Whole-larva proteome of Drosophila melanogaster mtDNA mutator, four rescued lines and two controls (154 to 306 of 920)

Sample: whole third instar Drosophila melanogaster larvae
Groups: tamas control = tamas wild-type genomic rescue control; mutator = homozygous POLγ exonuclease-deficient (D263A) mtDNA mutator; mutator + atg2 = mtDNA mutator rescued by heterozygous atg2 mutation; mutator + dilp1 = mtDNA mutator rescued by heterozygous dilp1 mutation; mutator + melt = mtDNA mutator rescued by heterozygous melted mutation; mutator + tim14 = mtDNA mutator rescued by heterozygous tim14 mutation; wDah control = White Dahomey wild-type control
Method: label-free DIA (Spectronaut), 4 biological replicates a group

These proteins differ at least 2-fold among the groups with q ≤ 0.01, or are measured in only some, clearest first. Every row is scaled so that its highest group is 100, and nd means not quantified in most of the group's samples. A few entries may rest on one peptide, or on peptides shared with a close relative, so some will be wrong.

symbol,protein name,tamas control,mutator,mutator + atg2,mutator + dilp1,mutator + melt,mutator + tim14,wDah control
Swim,RE01730p,51,98,73,41,26,72,100
Glyp,Glycogen phosphorylase,64,46,49,50,45,43,100
Dmel\CG17738,GEO07177p1,44,100,54,70,42,53,16
Hsp23,Heat shock protein 23,100,76,29,20,14,19,83
Cyp6a23,Probable cytochrome P450 6a23,27,52,82,100,39,85,32
Dmel\CG9903,P3 protein,93,58,57,38,17,38,100
ltl,FI03225p,76,52,46,37,29,40,100
Hsp67Ba,Heat shock protein 67B1,56,100,30,26,14,26,95
Dmel\CG6034,Amine oxidase domain-containing protein,82,33,21,14,29,17,100
Ipp,Inositol polyphosphate 1-phosphatase,30,100,47,63,46,57,27
Hsp27,Heat shock protein 27,87,70,43,21,21,22,100
Dmel\CG9394,RH02475p,12,26,36,39,100,61,14
Dmel\CG4884,MIP05919p,43,49,100,67,9,70,64
Dmel\CG5084,"Uncharacterized protein, isoform A",46,26,40,63,100,58,17
Dmel\CG4734,CUB domain-containing protein,25,31,42,52,91,100,29
Dmel\CG16762,LP12691p,13,100,69,39,44,76,25
CG2858,Fatty acyl-CoA reductase,10,17,15,16,100,22,13
Bbd,"Uncharacterized protein, isoform A",14,100,29,56,19,62,20
Lcp65Ag1/Lcp65Ag2,Larval cuticle protein 65Ag1,30,74,68,54,100,85,28
CT42567,Putative inorganic phosphate cotransporter,33,39,95,100,97,70,22
Gbp3,GEO08278p1,48,60,45,32,17,24,100
Mdr49,Multidrug resistance protein homolog 49,29,76,82,80,100,81,40
Sgs1,Salivary gland secretion 1,100,nd,14,nd,nd,nd,67
Dmel\CG6891,Coactosin-like protein,89,86,49,57,42,62,100
Spn47C,GH18514p,19,100,78,63,44,81,nd
Dmel\CG30457,Skin secretory protein xP2-like,10,28,20,47,100,68,20
G6pd,Glucose-6-phosphate 1-dehydrogenase,100,44,46,49,80,41,76
CG2640,GH28833p,94,28,54,62,100,35,59
Obp83g,GEO07581p1,100,31,57,54,91,44,57
ND-49,Complex I-49kD,100,41,46,50,59,65,96
LP05416,CG7916 protein,29,24,38,55,70,100,25
Dmel\CG6012,MIP25013p,34,100,55,49,13,71,46
levy,"Levy, isoform A",92,41,54,56,39,57,100
ND-19,NADH dehydrogenase [ubiquinone] 1 alpha subcomplex subunit 8,100,33,41,50,56,50,82
Dmel\CG1774,GH08048p,38,100,51,47,40,50,18
Acbp5,Acyl-CoA binding protein 5,37,25,67,66,100,47,36
Lcp65Ag3,FI01403p,27,76,73,55,100,69,22
Ugt49C1,UDP-glucuronosyltransferase,16,51,84,87,100,84,43
ND-20,"Probable NADH dehydrogenase [ubiquinone] iron-sulfur protein 7, mitochondrial",100,38,36,41,58,50,92
ND-75,"NADH-ubiquinone oxidoreductase 75 kDa subunit, mitochondrial",100,40,47,49,70,61,96
Ugt37A3,UDP-glycosyltransferase family 37 member A3,27,41,79,100,50,83,24
Dmel\CG10560,GH11066p,50,21,77,99,100,67,53
Dmel\CG31075,"Uncharacterized protein, isoform A",100,41,51,38,39,31,87
Mal-A2,Maltase A2,61,18,62,75,100,96,71
Dmel\CG1136,GH27759p,26,100,41,58,33,60,28
Cpr67B,Cuticular protein 67B,29,100,63,76,30,96,37
Dmel\CG13460,Uncharacterized protein,16,56,50,34,20,100,25
GstE5,Glutathione S transferase E5,32,60,93,95,100,98,48
Dmel\CG11585,IP09321p,16,25,23,46,39,100,10
Dmel\CG7320,MIP25823p1,63,29,37,33,16,39,100
CG32669,Putative sodium-dependent multivitamin transporter,81,15,92,48,81,100,nd
Cyp6a18,Probable cytochrome P450 6a18,30,33,45,68,100,77,47
CAH1,Carbonic anhydrase,100,35,62,58,58,58,96
Fst,Frost,19,58,59,100,21,58,20
CG15250,RE65233p,nd,100,71,46,36,23,45
Dmel\CG2772,Lipase,87,15,76,89,100,76,39
AAF57948,"Uncharacterized protein, isoform B",nd,40,29,63,35,100,9
Dmel\CG3868,Uncharacterized protein,30,60,72,100,60,64,29
mag,Lipase,29,29,60,74,100,89,22
DS00941.11,CG33306 protein,48,15,36,42,100,51,21
Gabat,(S)-3-amino-2-methylpropionate transaminase,60,51,91,100,82,90,39
DmelL7,LP07116p,14,45,18,60,100,69,19
PGRP-SC2,Peptidoglycan-recognition protein SC2,23,45,62,97,78,100,38
Cbs,Cystathionine beta-synthase,56,32,43,50,100,56,31
Bcs1,Mitochondrial chaperone BCS1,40,61,65,100,86,91,34
TwdlY,RE02040p,15,46,45,81,84,100,12
Dmel\CG10877,LP04613p,36,67,85,83,62,100,35
mRpL36,Ribosomal protein,72,24,100,79,96,81,55
TwdlH,RE63573p,19,49,41,55,54,100,11
ced-6,PTB domain-containing adapter protein ced-6,85,66,47,42,31,35,100
Ppt1,Palmitoyl-protein thioesterase 1,39,100,57,47,29,51,42
COX6B,Cytochrome c oxidase subunit,100,37,46,56,45,54,99
ND-B15,NADH dehydrogenase [ubiquinone] 1 beta subcomplex subunit 4,100,32,55,49,56,65,83
CG13805,Chitin-binding type-2 domain-containing protein,29,60,83,100,74,56,24
Cht9,Chitinase 9,66,18,19,51,100,67,20
Dmel\CG9512,GH11762p,48,37,69,73,100,67,31
Dmel\CG31769,RH26533p,53,100,66,69,73,94,28
Dmel\CG34176,Uncharacterized protein,27,32,60,69,67,100,29
CG13657,IP12282p,66,37,49,76,100,64,33
Nrt,Neurotactin,76,82,77,38,20,64,100
Dmel\CG4872,Ketimine reductase mu-crystallin,35,100,84,98,93,81,39
GstO3,Glutathione S transferase O3,92,100,48,92,92,93,92
Dmel\CG11951,Aminopeptidase,23,100,59,44,20,47,40
ND-B14.7,NADH dehydrogenase [ubiquinone] 1 alpha subcomplex subunit 11,100,40,42,50,63,48,99
thw,Thawb,51,100,75,72,36,88,64
Dmac2,Distal membrane arm assembly component 2,49,58,83,83,100,91,32
BNIP3,"BNIP3, isoform C",100,58,59,51,25,50,86
BcDNA:RE67729,"Uncharacterized protein, isoform C",11,21,34,54,18,100,17
BcDNA:RE02926,GEO07233p1,58,53,56,18,20,45,100
l(2)37Bb,FAD-dependent oxidoreductase domain-containing protein 1 homolog,49,67,95,91,92,100,43
Cda4,Chitin deacetylase-like 4,96,34,86,71,100,67,58
ND-B12,NADH dehydrogenase [ubiquinone] 1 beta subcomplex subunit 3,100,40,47,49,59,59,87
Mal-B2,alpha-glucosidase,24,79,71,48,15,40,100
CT16527,GH04232p,58,30,37,32,24,21,100
Dmel\CG17928,Cytochrome b5-related protein,38,100,85,100,94,85,84
Dmel\CG15754,Uncharacterized protein,33,91,77,79,60,100,49
Cyp6a2,Cytochrome P450 6a2,100,27,47,67,70,68,74
Sgs7,Salivary glue protein Sgs-7,100,20,30,23,24,13,69
Dmel\CG10513,GH13495p,33,85,67,81,67,100,65
Gba1a,Glucosylceramidase,51,20,40,52,86,100,67
Dmel\CG7737,"Uncharacterized protein, isoform B",45,88,88,94,82,100,40
Dmel\CG8664,LP09593p,26,21,100,65,94,59,37
Tsp42Eg,Tetraspanin,57,29,44,41,69,32,100
Lcp2,Larval cuticle protein 2,88,44,55,44,35,21,100
su(r),Dihydropyrimidine dehydrogenase [NADP(+)],87,45,62,68,100,58,55
Dmel\CG7582,lysoplasmalogenase,53,32,44,64,100,57,32
Dmel\CG15740,Uncharacterized protein,36,55,49,64,72,100,18
Dmel\CG11162,Fatty acid hydroxylase domain-containing protein,28,54,81,82,100,64,31
Dmel\CG32695,Drosophila melanogaster dromepin-6 mRNA,100,80,45,43,36,67,98
Muc55B,"Mucin 55B, isoform A",36,38,57,87,100,95,24
CT25774,CG8997 protein,50,24,48,65,95,100,42
ND-B14,NADH dehydrogenase [ubiquinone] 1 alpha subcomplex subunit 6,100,36,45,52,58,59,84
Oat,"Ornithine aminotransferase, mitochondrial",100,28,37,36,48,29,73
Cyp9c1,Cytochrome P450 9c1,98,73,77,100,67,71,21
Cyp6a17,Probable cytochrome P450 6a17,31,48,65,100,45,80,37
Jheh1,Epoxide hydrolase,100,42,55,58,57,58,87
GstD10,"Glutathione S transferase D10, isoform A",53,38,57,88,100,88,60
scaf,Inactive serine protease scarface,18,76,48,73,43,100,43
ND-SGDH,"NADH dehydrogenase [ubiquinone] 1 beta subcomplex subunit 5, mitochondrial",100,42,48,54,76,59,91
Bcat,Branched-chain-amino-acid aminotransferase,41,25,40,42,100,31,27
Dmel\CG17475,"Uncharacterized protein, isoform A",31,61,80,90,97,100,52
Cyp4s3,Probable cytochrome P450 4s3,70,37,49,44,41,54,100
Npc1b,NPC intracellular cholesterol transporter 1 homolog 1b,77,24,31,42,57,100,81
TwdlK,TweedleK,22,55,41,74,56,100,14
ND-23,NADH dehydrogenase (ubiquinone) 23 kDa subunit,100,40,49,54,57,60,93
vsg,"Visgun, isoform E",100,79,35,38,64,41,94
Lcp65Ae,Lcp65Ae,47,56,58,56,100,38,29
Jon44E,"Jonah 44E, isoform A",27,21,43,100,27,73,33
ND-PDSW,NADH dehydrogenase [ubiquinone] 1 beta subcomplex subunit 10,100,43,43,47,79,58,91
Cyp6a8,Cytochrome P450 6a8,100,37,65,73,72,68,93
mRpS25,Small ribosomal subunit protein mS25,71,27,76,70,100,81,44
Sgs3,Salivary glue protein Sgs-3,100,18,29,14,14,17,86
Dmel\CG32483,Retinoid-inducible serine carboxypeptidase,41,35,72,59,100,60,23
Pfas,Phosphoribosylformylglycinamidine synthase,100,64,52,45,49,42,96
SmydA-1,GH11294p,61,40,56,62,100,56,37
Tsf1,Transferrin,24,100,48,73,41,57,27
Akap200,A-kinase anchor protein 200,73,95,57,44,36,45,100
mmy,UDP-N-acetylglucosamine diphosphorylase,49,25,33,34,100,38,41
ND-13A,"NADH dehydrogenase [ubiquinone] iron-sulfur protein 6, mitochondrial",100,35,37,43,53,39,82
Arc2,Activity-regulated cytoskeleton associated protein 2,37,100,65,76,61,87,41
Dmel\CG18135,"Uncharacterized protein, isoform E",53,73,43,37,37,43,100
lambdaTry,trypsin,54,24,52,49,100,62,41
Aldh,aldehyde dehydrogenase (NAD(+)),59,77,89,95,87,100,44
Dmel\CG31436,IP12392p,45,42,34,42,100,71,37
babos,"Babos, isoform A",50,87,60,66,100,85,34
Nepl6,LP16634p,89,54,62,43,30,36,100
yip7,trypsin,35,97,73,100,83,94,37
Hmgs,Hydroxymethylglutaryl-CoA synthase,53,74,61,82,100,84,41
BG:DS00941.15,Uncharacterized protein,56,20,41,48,100,99,63
Pomp,GEO05038p1,100,38,71,74,53,31,93
Dmel\CG6830,RE03989p,49,38,72,81,100,86,27
Gclc,Glutamate--cysteine ligase,37,49,57,81,100,86,34
Dmel\CG4306,Gamma-glutamylcyclotransferase,69,91,62,66,29,66,100